**Mouse liver proteome after an inhibitor of mitochondrial transcription on chow or high-fat diet (1 to 184 of 369)**

Male C57BL/6N mice were fed standard chow or a high-fat diet (60% of calories from fat) for eight weeks from four weeks of age. With the diet continued, they then received an inhibitor of mitochondrial transcription (IMT) or vehicle by oral gavage for four weeks, and whole liver tissue was analysed. IMT blocks POLRMT, the mitochondrial RNA polymerase. This cuts expression of mtDNA, which encodes 13 core oxidative phosphorylation subunits, the two ribosomal RNAs of the mitochondrial ribosome and 22 transfer RNAs.

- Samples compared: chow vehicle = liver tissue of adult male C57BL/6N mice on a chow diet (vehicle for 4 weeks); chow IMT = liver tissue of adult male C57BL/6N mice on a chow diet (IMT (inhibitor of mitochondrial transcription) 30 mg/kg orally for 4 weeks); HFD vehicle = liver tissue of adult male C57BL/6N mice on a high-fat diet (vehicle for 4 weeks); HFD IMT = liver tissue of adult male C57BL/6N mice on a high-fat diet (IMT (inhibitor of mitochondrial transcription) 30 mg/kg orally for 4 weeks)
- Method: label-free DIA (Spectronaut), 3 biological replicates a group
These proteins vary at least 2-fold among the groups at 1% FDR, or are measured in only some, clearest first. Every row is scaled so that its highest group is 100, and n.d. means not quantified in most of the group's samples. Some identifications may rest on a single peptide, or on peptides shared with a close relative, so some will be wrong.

Ubiquinol-cytochrome-c reductase complex assembly factor 3 (Uqcc3) [Q8K2T4]: chow vehicle = 42, chow IMT = 6, HFD vehicle = 100, HFD IMT = 11; Cytochrome P450 4A14 (Cyp4a14) [O35728]: chow vehicle = 4, chow IMT = 21, HFD vehicle = 31, HFD IMT = 100; Small ribosomal subunit protein mS37 (Chchd1) [Q9CQA6]: chow vehicle = 100, chow IMT = 12, HFD vehicle = 65, HFD IMT = 6; Small ribosomal subunit protein bS18m (Mrps18c) [Q8R2L5]: chow vehicle = 100, chow IMT = 17, HFD vehicle = 81, HFD IMT = 10; Small ribosomal subunit protein mS33 (Mrps33) [Q9D2R8]: chow vehicle = 100, chow IMT = 13, HFD vehicle = 90, HFD IMT = 15; Large ribosomal subunit protein uL2m (Mrpl2) [Q9D773]: chow vehicle = 100, chow IMT = 18, HFD vehicle = 86, HFD IMT = 11; Large ribosomal subunit protein mL55 (Mrpl55) [Q9CZ83]: chow vehicle = 100, chow IMT = 12, HFD vehicle = 92, HFD IMT = n.d.; Large ribosomal subunit protein bL34m (Mrpl34) [Q99N91]: chow vehicle = 99, chow IMT = 15, HFD vehicle = 100, HFD IMT = 16; Large ribosomal subunit protein mL65 (Mrps30) [Q9D0G0]: chow vehicle = 100, chow IMT = 19, HFD vehicle = 98, HFD IMT = 17; Small ribosomal subunit protein uS11m (Mrps11) [Q9DCA2]: chow vehicle = 100, chow IMT = 12, HFD vehicle = 94, HFD IMT = 10; Large ribosomal subunit protein uL1m (Mrpl1) [Q99N96]: chow vehicle = 100, chow IMT = 13, HFD vehicle = 95, HFD IMT = 17; Cytochrome c oxidase subunit 5B, mitochondrial (Cox5b) [P19536]: chow vehicle = 95, chow IMT = 18, HFD vehicle = 100, HFD IMT = 20; Fatty acid-binding protein 5 (Fabp5) [Q05816]: chow vehicle = 100, chow IMT = 79, HFD vehicle = 18, HFD IMT = 11; Small ribosomal subunit protein uS2m (Mrps2) [Q924T2]: chow vehicle = 99, chow IMT = 25, HFD vehicle = 100, HFD IMT = 19; Acyl-coenzyme A thioesterase 3 (Acot3) [Q9QYR7]: chow vehicle = 19, chow IMT = 39, HFD vehicle = 31, HFD IMT = 100; Cytochrome c oxidase subunit 2 (Mtco2) [P00405]: chow vehicle = 100, chow IMT = 19, HFD vehicle = 95, HFD IMT = 18; Large ribosomal subunit protein mL50 (Mrpl50) [Q8VDT9]: chow vehicle = 100, chow IMT = 23, HFD vehicle = 85, HFD IMT = 20; Large ribosomal subunit protein uL18m (Mrpl18) [Q9CQL5]: chow vehicle = 100, chow IMT = 24, HFD vehicle = 91, HFD IMT = 18; Large ribosomal subunit protein mL38 (Mrpl38) [Q8K2M0]: chow vehicle = 100, chow IMT = 19, HFD vehicle = 93, HFD IMT = 23; Cytochrome c oxidase subunit 6B1 (Cox6b1) [P56391]: chow vehicle = 94, chow IMT = 20, HFD vehicle = 100, HFD IMT = 20; Small ribosomal subunit protein mS23 (Mrps23) [Q8VE22]: chow vehicle = 100, chow IMT = 30, HFD vehicle = 99, HFD IMT = 22.
Large ribosomal subunit protein mL43 (Mrpl43) [Q99N89]: chow vehicle = 100, chow IMT = 19, HFD vehicle = 96, HFD IMT = 18; Acyl-coenzyme A thioesterase 2, mitochondrial (Acot2) [Q9QYR9]: chow vehicle = 19, chow IMT = 41, HFD vehicle = 32, HFD IMT = 100; Small ribosomal subunit protein uS14m (Mrps14) [Q9CR88]: chow vehicle = 100, chow IMT = 14, HFD vehicle = 97, HFD IMT = 6; Large ribosomal subunit protein bL27m (Mrpl27) [Q99N92]: chow vehicle = 95, chow IMT = 12, HFD vehicle = 100, HFD IMT = 14; Large ribosomal subunit protein mL40 (Mrpl40) [Q9Z2Q5]: chow vehicle = 100, chow IMT = 18, HFD vehicle = 97, HFD IMT = 17; Small ribosomal subunit protein mS35 (Mrps35) [Q8BJZ4]: chow vehicle = 98, chow IMT = 23, HFD vehicle = 100, HFD IMT = 22; Cytochrome c oxidase subunit 6C (Cox6c) [Q9CPQ1]: chow vehicle = 100, chow IMT = 23, HFD vehicle = 99, HFD IMT = 23; Large ribosomal subunit protein bL33m (Mrpl33) [Q9CQP0]: chow vehicle = 100, chow IMT = 11, HFD vehicle = 81, HFD IMT = 20; Large ribosomal subunit protein mL45 (Mrpl45) [Q9D0Q7]: chow vehicle = 100, chow IMT = 23, HFD vehicle = 97, HFD IMT = 21; Phosphatidylserine decarboxylase proenzyme, mitochondrial (Pisd) [Q8BSF4]: chow vehicle = 23, chow IMT = 80, HFD vehicle = 34, HFD IMT = 100; Small ribosomal subunit protein uS5m (Mrps5) [Q99N87]: chow vehicle = 100, chow IMT = 25, HFD vehicle = 100, HFD IMT = 26; Large ribosomal subunit protein bL19m (Mrpl19) [Q9D338]: chow vehicle = 100, chow IMT = 24, HFD vehicle = 86, HFD IMT = 24; Small ribosomal subunit protein mS29 (Dap3) [Q9ER88]: chow vehicle = 100, chow IMT = 27, HFD vehicle = 99, HFD IMT = 24; Cytochrome c oxidase subunit 6A1, mitochondrial (Cox6a1) [P43024]: chow vehicle = 100, chow IMT = 19, HFD vehicle = 93, HFD IMT = 18; Large ribosomal subunit protein mL49 (Mrpl49) [Q9CQ40]: chow vehicle = 100, chow IMT = 24, HFD vehicle = 97, HFD IMT = 22; Large ribosomal subunit protein mL64 (Gadd45gip1) [Q9CR59]: chow vehicle = 100, chow IMT = 23, HFD vehicle = 85, HFD IMT = 17; Glutathione S-transferase P 2 (Gstp2) [P46425]: chow vehicle = 100, chow IMT = 71, HFD vehicle = 11, HFD IMT = 7; Pantetheinase (Vnn1) [Q9Z0K8]: chow vehicle = 17, chow IMT = 29, HFD vehicle = 64, HFD IMT = 100; Large ribosomal subunit protein mL44 (Mrpl44) [Q9CY73]: chow vehicle = 90, chow IMT = 18, HFD vehicle = 100, HFD IMT = 17; Small ribosomal subunit protein mS22 (Mrps22) [Q9CXW2]: chow vehicle = 100, chow IMT = 29, HFD vehicle = 95, HFD IMT = 25; Small ribosomal subunit protein mS39 (Ptcd3) [Q14C51]: chow vehicle = 98, chow IMT = 24, HFD vehicle = 100, HFD IMT = 27.
Leucine-rich PPR motif-containing protein, mitochondrial (Lrpprc) [Q6PB66]: chow vehicle = 100, chow IMT = 28, HFD vehicle = 97, HFD IMT = 27; Heme A synthase COX15 (Cox15) [Q8BJ03]: chow vehicle = 27, chow IMT = 79, HFD vehicle = 31, HFD IMT = 100; Cysteine sulfinic acid decarboxylase (Csad) [Q9DBE0]: chow vehicle = 68, chow IMT = 100, HFD vehicle = 20, HFD IMT = 29; Large ribosomal subunit protein mL41 (Mrpl41) [Q9CQN7]: chow vehicle = 100, chow IMT = 16, HFD vehicle = 90, HFD IMT = 15; Acyl-CoA desaturase 1 (Scd1) [P13516]: chow vehicle = 65, chow IMT = 100, HFD vehicle = 24, HFD IMT = 28; Delta(3,5)-Delta(2,4)-dienoyl-CoA isomerase, mitochondrial (Ech1) [O35459]: chow vehicle = 30, chow IMT = 45, HFD vehicle = 47, HFD IMT = 100; Sulfide:quinone oxidoreductase, mitochondrial (Sqor) [Q9R112]: chow vehicle = 32, chow IMT = 93, HFD vehicle = 28, HFD IMT = 100; Cytochrome c oxidase subunit 1 (Mtco1) [P00397]: chow vehicle = 85, chow IMT = 20, HFD vehicle = 100, HFD IMT = 21; Large ribosomal subunit protein bL21m (Mrpl21) [Q9D1N9]: chow vehicle = 100, chow IMT = 20, HFD vehicle = 87, HFD IMT = 14; Serum amyloid P-component (Apcs) [P12246]: chow vehicle = 21, chow IMT = 100, HFD vehicle = 11, HFD IMT = 43; Large ribosomal subunit protein uL22m (Mrpl22) [Q8BU88]: chow vehicle = 100, chow IMT = 34, HFD vehicle = 100, HFD IMT = 18; Small ribosomal subunit protein uS17m (Mrps17) [Q9CQE3]: chow vehicle = 100, chow IMT = 19, HFD vehicle = 92, HFD IMT = 23; Cytochrome c oxidase subunit 4 isoform 1, mitochondrial (Cox4i1) [P19783]: chow vehicle = 100, chow IMT = 31, HFD vehicle = 99, HFD IMT = 29; Large ribosomal subunit protein mL39 (Mrpl39) [Q9JKF7]: chow vehicle = 98, chow IMT = 25, HFD vehicle = 100, HFD IMT = 23; Small ribosomal subunit protein bS21m (Mrps21) [P58059]: chow vehicle = 99, chow IMT = 17, HFD vehicle = 100, HFD IMT = 16; Acyl-CoA synthetase short-chain family member 3, mitochondrial (Acss3) [Q14DH7]: chow vehicle = 22, chow IMT = 65, HFD vehicle = 50, HFD IMT = 100; Probable N-acetyltransferase family 8 member 5 (Nat8f5) [Q9QXS8]: chow vehicle = 95, chow IMT = 100, HFD vehicle = 31, HFD IMT = 15; Large ribosomal subunit protein uL3m (Mrpl3) [Q99N95]: chow vehicle = 100, chow IMT = 25, HFD vehicle = 93, HFD IMT = 17; Large ribosomal subunit protein uL4m (Mrpl4) [Q9DCU6]: chow vehicle = 98, chow IMT = 19, HFD vehicle = 100, HFD IMT = 21; Small ribosomal subunit protein uS7m (Mrps7) [Q80X85]: chow vehicle = 100, chow IMT = 15, HFD vehicle = 100, HFD IMT = 20; Small ribosomal subunit protein bS16m (Mrps16) [Q9CPX7]: chow vehicle = 100, chow IMT = 31, HFD vehicle = 95, HFD IMT = 28.
Large ribosomal subunit protein mL62 (Mrpl58) [Q8R035]: chow vehicle = 100, chow IMT = 33, HFD vehicle = 93, HFD IMT = 32; Glutathione S-transferase P 1 (Gstp1) [P19157]: chow vehicle = 100, chow IMT = 66, HFD vehicle = 30, HFD IMT = 22; NADH dehydrogenase [ubiquinone] 1 beta subcomplex subunit 8, mitochondrial (Ndufb8) [Q9D6J5]: chow vehicle = 100, chow IMT = 26, HFD vehicle = 99, HFD IMT = 22; Store-operated calcium entry-associated regulatory factor (Saraf) [Q8R3Q0]: chow vehicle = 32, chow IMT = 22, HFD vehicle = 100, HFD IMT = 99; Large ribosomal subunit protein mL53 (Mrpl53) [Q9D1H8]: chow vehicle = 100, chow IMT = 27, HFD vehicle = 100, HFD IMT = 38; Small ribosomal subunit protein mS26 (Mrps26) [Q80ZS3]: chow vehicle = 100, chow IMT = 32, HFD vehicle = 97, HFD IMT = 27; Cytochrome c oxidase subunit 5A, mitochondrial (Cox5a) [P12787]: chow vehicle = 100, chow IMT = 35, HFD vehicle = 99, HFD IMT = 33; Immunoglobulin heavy constant alpha (Igha) [A0A075B6A3]: chow vehicle = 100, chow IMT = 77, HFD vehicle = 36, HFD IMT = 27; Carnitine O-acetyltransferase (Crat) [P47934]: chow vehicle = 29, chow IMT = 55, HFD vehicle = 48, HFD IMT = 100; Small ribosomal subunit protein uS3m (Mrps24) [Q9CQV5]: chow vehicle = 100, chow IMT = 17, HFD vehicle = 99, HFD IMT = 38; DNA-directed RNA polymerase, mitochondrial (Polrmt) [Q8BKF1]: chow vehicle = 22, chow IMT = 100, HFD vehicle = 25, HFD IMT = 79; N-acetyltransferase 8 (Nat8) [Q9JIY7]: chow vehicle = 81, chow IMT = 100, HFD vehicle = 21, HFD IMT = 27; SRA stem-loop-interacting RNA-binding protein, mitochondrial (Slirp) [Q9D8T7]: chow vehicle = 100, chow IMT = 29, HFD vehicle = 100, HFD IMT = 28; Large ribosomal subunit protein bL32m (Mrpl32) [Q9DCI9]: chow vehicle = 100, chow IMT = 18, HFD vehicle = 80, HFD IMT = 13; Large ribosomal subunit protein mL46 (Mrpl46) [Q9EQI8]: chow vehicle = 100, chow IMT = 25, HFD vehicle = 97, HFD IMT = 27; SPRY domain-containing protein 4 (Spryd4) [Q91WK1]: chow vehicle = 34, chow IMT = 100, HFD vehicle = 35, HFD IMT = 96; Ganglioside GM2 activator (Gm2a) [Q60648]: chow vehicle = 100, chow IMT = 80, HFD vehicle = 43, HFD IMT = 24; Retinol-binding protein 4 (Rbp4) [Q00724]: chow vehicle = 25, chow IMT = 24, HFD vehicle = 95, HFD IMT = 100; Cytochrome c oxidase subunit 3 (mt-Co3) [P00416]: chow vehicle = 100, chow IMT = 23, HFD vehicle = 95, HFD IMT = 26; Acetyl-CoA acetyltransferase, mitochondrial (Acat1) [Q8QZT1]: chow vehicle = 34, chow IMT = 58, HFD vehicle = 55, HFD IMT = 100; Small ribosomal subunit protein bS6m (Mrps6) [P58064]: chow vehicle = 100, chow IMT = 29, HFD vehicle = 93, HFD IMT = 24.
Integrin beta-7 (Itgb7) [P26011]: chow vehicle = 74, chow IMT = 100, HFD vehicle = 56, HFD IMT = 25; Histidine--tRNA ligase, mitochondrial (Hars2) [Q99KK9]: chow vehicle = 39, chow IMT = 100, HFD vehicle = 30, HFD IMT = 97; Glycine N-acyltransferase-like protein (Gm4952) [Q5FW57]: chow vehicle = 29, chow IMT = 51, HFD vehicle = 39, HFD IMT = 100; Retinoic acid early-inducible protein 1-alpha (Raet1a/Raet1b/Raet1c/…) [O08602]: chow vehicle = 40, chow IMT = 100, HFD vehicle = 19, HFD IMT = 10; Large ribosomal subunit protein mL48 (Mrpl48) [A0A140LHT6]: chow vehicle = 100, chow IMT = 31, HFD vehicle = 97, HFD IMT = 33; Small ribosomal subunit protein uS9m (Mrps9) [Q9D7N3]: chow vehicle = 85, chow IMT = 30, HFD vehicle = 100, HFD IMT = 16; Cytochrome c oxidase subunit 7A2, mitochondrial (Cox7a2) [P48771]: chow vehicle = 100, chow IMT = 24, HFD vehicle = 95, HFD IMT = 25; Cytochrome P450 4A10 (Cyp4a10) [O88833]: chow vehicle = 22, chow IMT = 32, HFD vehicle = 33, HFD IMT = 100; von Willebrand factor A domain-containing protein 8 (Vwa8) [Q8CC88]: chow vehicle = 36, chow IMT = 50, HFD vehicle = 59, HFD IMT = 100; Small ribosomal subunit protein uS15m (Mrps15) [Q9DC71]: chow vehicle = 100, chow IMT = 30, HFD vehicle = 91, HFD IMT = 27; Cytochrome b-c1 complex subunit 8 (Uqcrq) [Q9CQ69]: chow vehicle = 100, chow IMT = 36, HFD vehicle = 89, HFD IMT = 42; Glycerol-3-phosphate acyltransferase 3 (Gpat3) [Q8C0N2]: chow vehicle = 8, chow IMT = 19, HFD vehicle = 20, HFD IMT = 100; Large ribosomal subunit protein uL14m (Mrpl14) [Q9D1I6]: chow vehicle = 100, chow IMT = 13, HFD vehicle = 92, HFD IMT = 36; Guanylate cyclase 2G (Gucy2g) [Q6TL19]: chow vehicle = 25, chow IMT = 50, HFD vehicle = 36, HFD IMT = 100; 2,4-dienoyl-CoA reductase [(3E)-enoyl-CoA-producing], mitochondrial (Decr1) [Q9CQ62]: chow vehicle = 36, chow IMT = 60, HFD vehicle = 47, HFD IMT = 100; Aldehyde dehydrogenase family 3 member A2 (Aldh3a2) [P47740]: chow vehicle = 28, chow IMT = 47, HFD vehicle = 55, HFD IMT = 100; NADH dehydrogenase [ubiquinone] iron-sulfur protein 5 (Ndufs5) [Q99LY9]: chow vehicle = 100, chow IMT = 28, HFD vehicle = 100, HFD IMT = 28; NADH dehydrogenase [ubiquinone] 1 beta subcomplex subunit 7 (Ndufb7) [Q9CR61]: chow vehicle = 100, chow IMT = 25, HFD vehicle = 85, HFD IMT = 25; ATP-binding cassette sub-family G member 8 (Abcg8) [Q9DBM0]: chow vehicle = 40, chow IMT = 23, HFD vehicle = 100, HFD IMT = 63; ATP-binding cassette sub-family D member 2 (Abcd2) [Q61285]: chow vehicle = 21, chow IMT = 37, HFD vehicle = 71, HFD IMT = 100; Cytochrome c oxidase subunit 7C, mitochondrial (Cox7c) [P17665]: chow vehicle = 99, chow IMT = 29, HFD vehicle = 100, HFD IMT = 27.
Hydroxymethylglutaryl-CoA synthase, cytoplasmic (Hmgcs1) [Q8JZK9]: chow vehicle = 31, chow IMT = 53, HFD vehicle = 61, HFD IMT = 100; Cytochrome b-c1 complex subunit 7 (Uqcrb) [Q9D855]: chow vehicle = 100, chow IMT = 33, HFD vehicle = 90, HFD IMT = 36; Small ribosomal subunit protein mS31 (Mrps31) [Q61733]: chow vehicle = 100, chow IMT = 43, HFD vehicle = 86, HFD IMT = 34; NADH dehydrogenase [ubiquinone] 1 alpha subcomplex subunit 7 (Ndufa7) [Q9Z1P6]: chow vehicle = 100, chow IMT = 32, HFD vehicle = 90, HFD IMT = 28; Cytochrome b-c1 complex subunit 2, mitochondrial (Uqcrc2) [Q9DB77]: chow vehicle = 100, chow IMT = 35, HFD vehicle = 93, HFD IMT = 35; Peroxisomal succinyl-coenzyme A thioesterase (Acot4) [Q8BWN8]: chow vehicle = 28, chow IMT = 53, HFD vehicle = 52, HFD IMT = 100; Enoyl-CoA delta isomerase 1, mitochondrial (Eci1) [P42125]: chow vehicle = 36, chow IMT = 60, HFD vehicle = 50, HFD IMT = 100; Apolipoprotein C-II (Apoc2) [Q05020]: chow vehicle = 29, chow IMT = 42, HFD vehicle = 52, HFD IMT = 100; NADH dehydrogenase [ubiquinone] flavoprotein 3, mitochondrial (Ndufv3) [Q8BK30]: chow vehicle = 100, chow IMT = 24, HFD vehicle = 91, HFD IMT = 23; Ornithine aminotransferase, mitochondrial (Oat) [P29758]: chow vehicle = 24, chow IMT = 46, HFD vehicle = 33, HFD IMT = 100; Transcription factor A, mitochondrial (Tfam) [P40630]: chow vehicle = 100, chow IMT = 39, HFD vehicle = 100, HFD IMT = 40; Cytochrome b-c1 complex subunit Rieske, mitochondrial (Uqcrfs1) [Q9CR68]: chow vehicle = 100, chow IMT = 38, HFD vehicle = 85, HFD IMT = 41; NADH dehydrogenase [ubiquinone] 1 subunit C2 (Ndufc2) [Q9CQ54]: chow vehicle = 96, chow IMT = 33, HFD vehicle = 100, HFD IMT = 29; Acyl-Coenzyme A dehydrogenase family, member 12 (Acad12) [D3Z7X0]: chow vehicle = 37, chow IMT = 66, HFD vehicle = 61, HFD IMT = 100; Acyl-coenzyme A thioesterase 1 (Acot1) [O55137]: chow vehicle = 20, chow IMT = 41, HFD vehicle = 36, HFD IMT = 100; NADH-ubiquinone oxidoreductase 75 kDa subunit, mitochondrial (Ndufs1) [Q91VD9]: chow vehicle = 97, chow IMT = 35, HFD vehicle = 100, HFD IMT = 32; NADH dehydrogenase [ubiquinone] 1 beta subcomplex subunit 9 (Ndufb9) [Q9CQJ8]: chow vehicle = 100, chow IMT = 30, HFD vehicle = 90, HFD IMT = 28; Hydroxymethylglutaryl-CoA synthase, mitochondrial (Hmgcs2) [P54869]: chow vehicle = 36, chow IMT = 58, HFD vehicle = 61, HFD IMT = 100; Cytochrome P450 3A11 (Cyp3a11) [Q64459]: chow vehicle = 100, chow IMT = 86, HFD vehicle = 30, HFD IMT = 47; Mitochondrial carnitine/acylcarnitine carrier protein (Slc25a20) [Q9Z2Z6]: chow vehicle = 40, chow IMT = 63, HFD vehicle = 54, HFD IMT = 100; NADH dehydrogenase [ubiquinone] 1 alpha subcomplex subunit 1 (Ndufa1) [O35683]: chow vehicle = 100, chow IMT = 17, HFD vehicle = 79, HFD IMT = 15.
NADH dehydrogenase [ubiquinone] 1 beta subcomplex subunit 6 (Ndufb6) [Q3UIU2]: chow vehicle = 100, chow IMT = 31, HFD vehicle = 90, HFD IMT = 30; Medium-chain specific acyl-CoA dehydrogenase, mitochondrial (Acadm) [P45952]: chow vehicle = 40, chow IMT = 63, HFD vehicle = 55, HFD IMT = 100; Large ribosomal subunit protein mL37 (Mrpl37) [Q921S7]: chow vehicle = 100, chow IMT = 38, HFD vehicle = 96, HFD IMT = 33; Large ribosomal subunit protein mL54 (Mrpl54) [Q9CPW3]: chow vehicle = 100, chow IMT = 66, HFD vehicle = 86, HFD IMT = 21; Mitochondrial inner membrane m-AAA protease component AFG3L1 (Afg3l1) [Q920A7]: chow vehicle = 37, chow IMT = 86, HFD vehicle = 42, HFD IMT = 100; Ferric-chelate reductase 1 (Frrs1) [A0A0G2JFP4]: chow vehicle = 100, chow IMT = 78, HFD vehicle = 32, HFD IMT = 47; NADH dehydrogenase [ubiquinone] flavoprotein 1, mitochondrial (Ndufv1) [Q91YT0]: chow vehicle = 93, chow IMT = 34, HFD vehicle = 100, HFD IMT = 36; NADH dehydrogenase [ubiquinone] iron-sulfur protein 4, mitochondrial (Ndufs4) [Q9CXZ1]: chow vehicle = 83, chow IMT = 34, HFD vehicle = 100, HFD IMT = 30; NADH dehydrogenase [ubiquinone] 1 alpha subcomplex subunit 12 (Ndufa12) [Q7TMF3]: chow vehicle = 95, chow IMT = 31, HFD vehicle = 100, HFD IMT = 30; Glutathione S-transferase A2 (Gsta2) [P10648]: chow vehicle = 72, chow IMT = 100, HFD vehicle = 26, HFD IMT = 37; Hydroxyacyl-coenzyme A dehydrogenase, mitochondrial (Hadh) [Q61425]: chow vehicle = 39, chow IMT = 64, HFD vehicle = 52, HFD IMT = 100; Cytochrome P450 2F2 (Cyp2f2) [P33267]: chow vehicle = 100, chow IMT = 61, HFD vehicle = 45, HFD IMT = 32; Small ribosomal subunit protein bS1m (Mrps28) [Q9CY16]: chow vehicle = 96, chow IMT = 36, HFD vehicle = 100, HFD IMT = 37; Plastin-2 (Lcp1) [Q61233]: chow vehicle = 100, chow IMT = 67, HFD vehicle = 40, HFD IMT = 29; Arylsulfatase B (Arsb) [P50429]: chow vehicle = 100, chow IMT = 84, HFD vehicle = 40, HFD IMT = 45; Tartrate-resistant acid phosphatase type 5 (Acp5) [Q05117]: chow vehicle = 100, chow IMT = 61, HFD vehicle = 39, HFD IMT = 38; Small ribosomal subunit protein mS27 (Mrps27) [Q8BK72]: chow vehicle = 100, chow IMT = 45, HFD vehicle = 91, HFD IMT = 41; Ephrin type-B receptor 6 (Ephb6) [O08644]: chow vehicle = 74, chow IMT = 100, HFD vehicle = 54, HFD IMT = 30; Protein mono-ADP-ribosyltransferase PARP4 (Parp4) [E9PYK3]: chow vehicle = 100, chow IMT = 40, HFD vehicle = 96, HFD IMT = 37; Fatty acid synthase (Fasn) [P19096]: chow vehicle = 74, chow IMT = 100, HFD vehicle = 50, HFD IMT = 27; Thyroid hormone-inducible hepatic protein (Thrsp) [Q62264]: chow vehicle = 63, chow IMT = 100, HFD vehicle = 49, HFD IMT = 24.
Cytochrome b-c1 complex subunit 1, mitochondrial (Uqcrc1) [Q9CZ13]: chow vehicle = 100, chow IMT = 40, HFD vehicle = 92, HFD IMT = 40; Hydroxysteroid dehydrogenase-like protein 2 (Hsdl2) [Q2TPA8]: chow vehicle = 42, chow IMT = 59, HFD vehicle = 50, HFD IMT = 100; D-beta-hydroxybutyrate dehydrogenase, mitochondrial (Bdh1) [Q80XN0]: chow vehicle = 39, chow IMT = 57, HFD vehicle = 59, HFD IMT = 100; Small ribosomal subunit protein mS25 (Mrps25) [Q9D125]: chow vehicle = 100, chow IMT = 33, HFD vehicle = 96, HFD IMT = 30; NADH dehydrogenase [ubiquinone] 1 alpha subcomplex subunit 13 (Ndufa13) [Q9ERS2]: chow vehicle = 100, chow IMT = 33, HFD vehicle = 90, HFD IMT = 33; NADH dehydrogenase [ubiquinone] 1 beta subcomplex subunit 1 (Ndufb1) [P0DN34]: chow vehicle = 100, chow IMT = 31, HFD vehicle = 100, HFD IMT = 32; Cardiolipin synthase (CMP-forming) (Crls1) [Q80ZM8]: chow vehicle = 34, chow IMT = 80, HFD vehicle = 36, HFD IMT = 100; Acetyl-CoA carboxylase 2 (Acacb) [E9Q4Z2]: chow vehicle = 80, chow IMT = 100, HFD vehicle = 29, HFD IMT = 28; Pyridine nucleotide-disulfide oxidoreductase domain-containing protein 2 (Pyroxd2) [Q3U4I7]: chow vehicle = 89, chow IMT = 100, HFD vehicle = 54, HFD IMT = 22; NADH dehydrogenase [ubiquinone] flavoprotein 2, mitochondrial (Ndufv2) [Q9D6J6]: chow vehicle = 92, chow IMT = 39, HFD vehicle = 100, HFD IMT = 34; Large ribosomal subunit protein bL28m (Mrpl28) [Q9D1B9]: chow vehicle = 95, chow IMT = 54, HFD vehicle = 100, HFD IMT = 30; Pyruvate kinase (Pklr) [E9Q509]: chow vehicle = 76, chow IMT = 100, HFD vehicle = 67, HFD IMT = 32; Mitochondrial dicarboxylate carrier (Slc25a10) [Q9QZD8]: chow vehicle = 39, chow IMT = 77, HFD vehicle = 50, HFD IMT = 100; NADH dehydrogenase [ubiquinone] 1 alpha subcomplex subunit 11 (Ndufa11) [Q9D8B4]: chow vehicle = 100, chow IMT = 27, HFD vehicle = 95, HFD IMT = 36; Surfeit locus protein 1 (Surf1) [P09925]: chow vehicle = 50, chow IMT = 97, HFD vehicle = 45, HFD IMT = 100; Mitochondrial pyruvate carrier 2 (Mpc2) [Q9D023]: chow vehicle = 36, chow IMT = 68, HFD vehicle = 49, HFD IMT = 100; NADH-ubiquinone oxidoreductase chain 3 (mt-Nd3) [P03899]: chow vehicle = 91, chow IMT = 36, HFD vehicle = 100, HFD IMT = 35; Cytochrome c oxidase subunit NDUFA4 (Ndufa4) [Q62425]: chow vehicle = 100, chow IMT = 33, HFD vehicle = 98, HFD IMT = 36; Hydroxyacid-oxoacid transhydrogenase, mitochondrial (Adhfe1) [Q8R0N6]: chow vehicle = 39, chow IMT = 59, HFD vehicle = 49, HFD IMT = 100; Glutathione S-transferase kappa 1 (Gstk1) [Q9DCM2]: chow vehicle = 42, chow IMT = 56, HFD vehicle = 65, HFD IMT = 100; Long-chain specific acyl-CoA dehydrogenase, mitochondrial (Acadl) [P51174]: chow vehicle = 39, chow IMT = 64, HFD vehicle = 51, HFD IMT = 100.
Succinate dehydrogenase assembly factor 2, mitochondrial (Sdhaf2) [Q8C6I2]: chow vehicle = 39, chow IMT = 82, HFD vehicle = 43, HFD IMT = 100; Gamma-taxilin (Txlng) [Q8BHN1]: chow vehicle = 100, chow IMT = 64, HFD vehicle = 49, HFD IMT = 25; NADH dehydrogenase [ubiquinone] 1 beta subcomplex subunit 4 (Ndufb4) [Q9CQC7]: chow vehicle = 98, chow IMT = 35, HFD vehicle = 100, HFD IMT = 34; NADH dehydrogenase [ubiquinone] 1 alpha subcomplex subunit 8 (Ndufa8) [Q9DCJ5]: chow vehicle = 100, chow IMT = 37, HFD vehicle = 96, HFD IMT = 34; 3-hydroxyacyl-CoA dehydrogenase type-2 (Hsd17b10) [Q99N15]: chow vehicle = 43, chow IMT = 68, HFD vehicle = 67, HFD IMT = 100; Glutathione S-transferase Mu 3 (Gstm3) [P19639]: chow vehicle = 100, chow IMT = 66, HFD vehicle = 49, HFD IMT = 25; Enoyl-CoA delta isomerase 2 (Eci2) [Q9WUR2]: chow vehicle = 41, chow IMT = 63, HFD vehicle = 61, HFD IMT = 100; Alanine--glyoxylate aminotransferase 2, mitochondrial (Agxt2) [Q3UEG6]: chow vehicle = 39, chow IMT = 64, HFD vehicle = 61, HFD IMT = 100; Glutamine synthetase (Glul) [P15105]: chow vehicle = 76, chow IMT = 38, HFD vehicle = 100, HFD IMT = 79; NADH dehydrogenase [ubiquinone] 1 alpha subcomplex subunit 2 (Ndufa2) [Q9CQ75]: chow vehicle = 90, chow IMT = 40, HFD vehicle = 100, HFD IMT = 39; Platelet glycoprotein 4 (Cd36) [Q08857]: chow vehicle = 33, chow IMT = 50, HFD vehicle = 88, HFD IMT = 100; Mitochondrial inner membrane m-AAA protease component paraplegin (Spg7) [Q3ULF4]: chow vehicle = 43, chow IMT = 85, HFD vehicle = 45, HFD IMT = 100; RIKEN cDNA 2310061I04 gene (2310061I04Rik) [B8JJ66]: chow vehicle = 31, chow IMT = 67, HFD vehicle = 29, HFD IMT = 100; 15-hydroxyprostaglandin dehydrogenase [NAD(+)] (Hpgd) [Q8VCC1]: chow vehicle = 37, chow IMT = 52, HFD vehicle = 78, HFD IMT = 100; Sodium- and chloride-dependent GABA transporter 2 (Slc6a13) [P31649]: chow vehicle = 100, chow IMT = 81, HFD vehicle = 50, HFD IMT = 41; Large ribosomal subunit protein uL24m (Mrpl24) [Q9CQ06]: chow vehicle = 100, chow IMT = 67, HFD vehicle = 100, HFD IMT = 38.

Many proteins of the mitochondrial ribosome, the mtDNA-encoded Mtco2 and nuclear-encoded cytochrome c oxidase subunits are much lower in the IMT-treated livers under both diets. This fits a loss of mitochondrial rRNA and of the core subunits that the assembled complexes need. Cyp4a14, Acot2 and Acot3, classic PPAR-alpha targets in fatty acid metabolism, rise with IMT in both diets and are highest in IMT-treated high-fat-diet livers.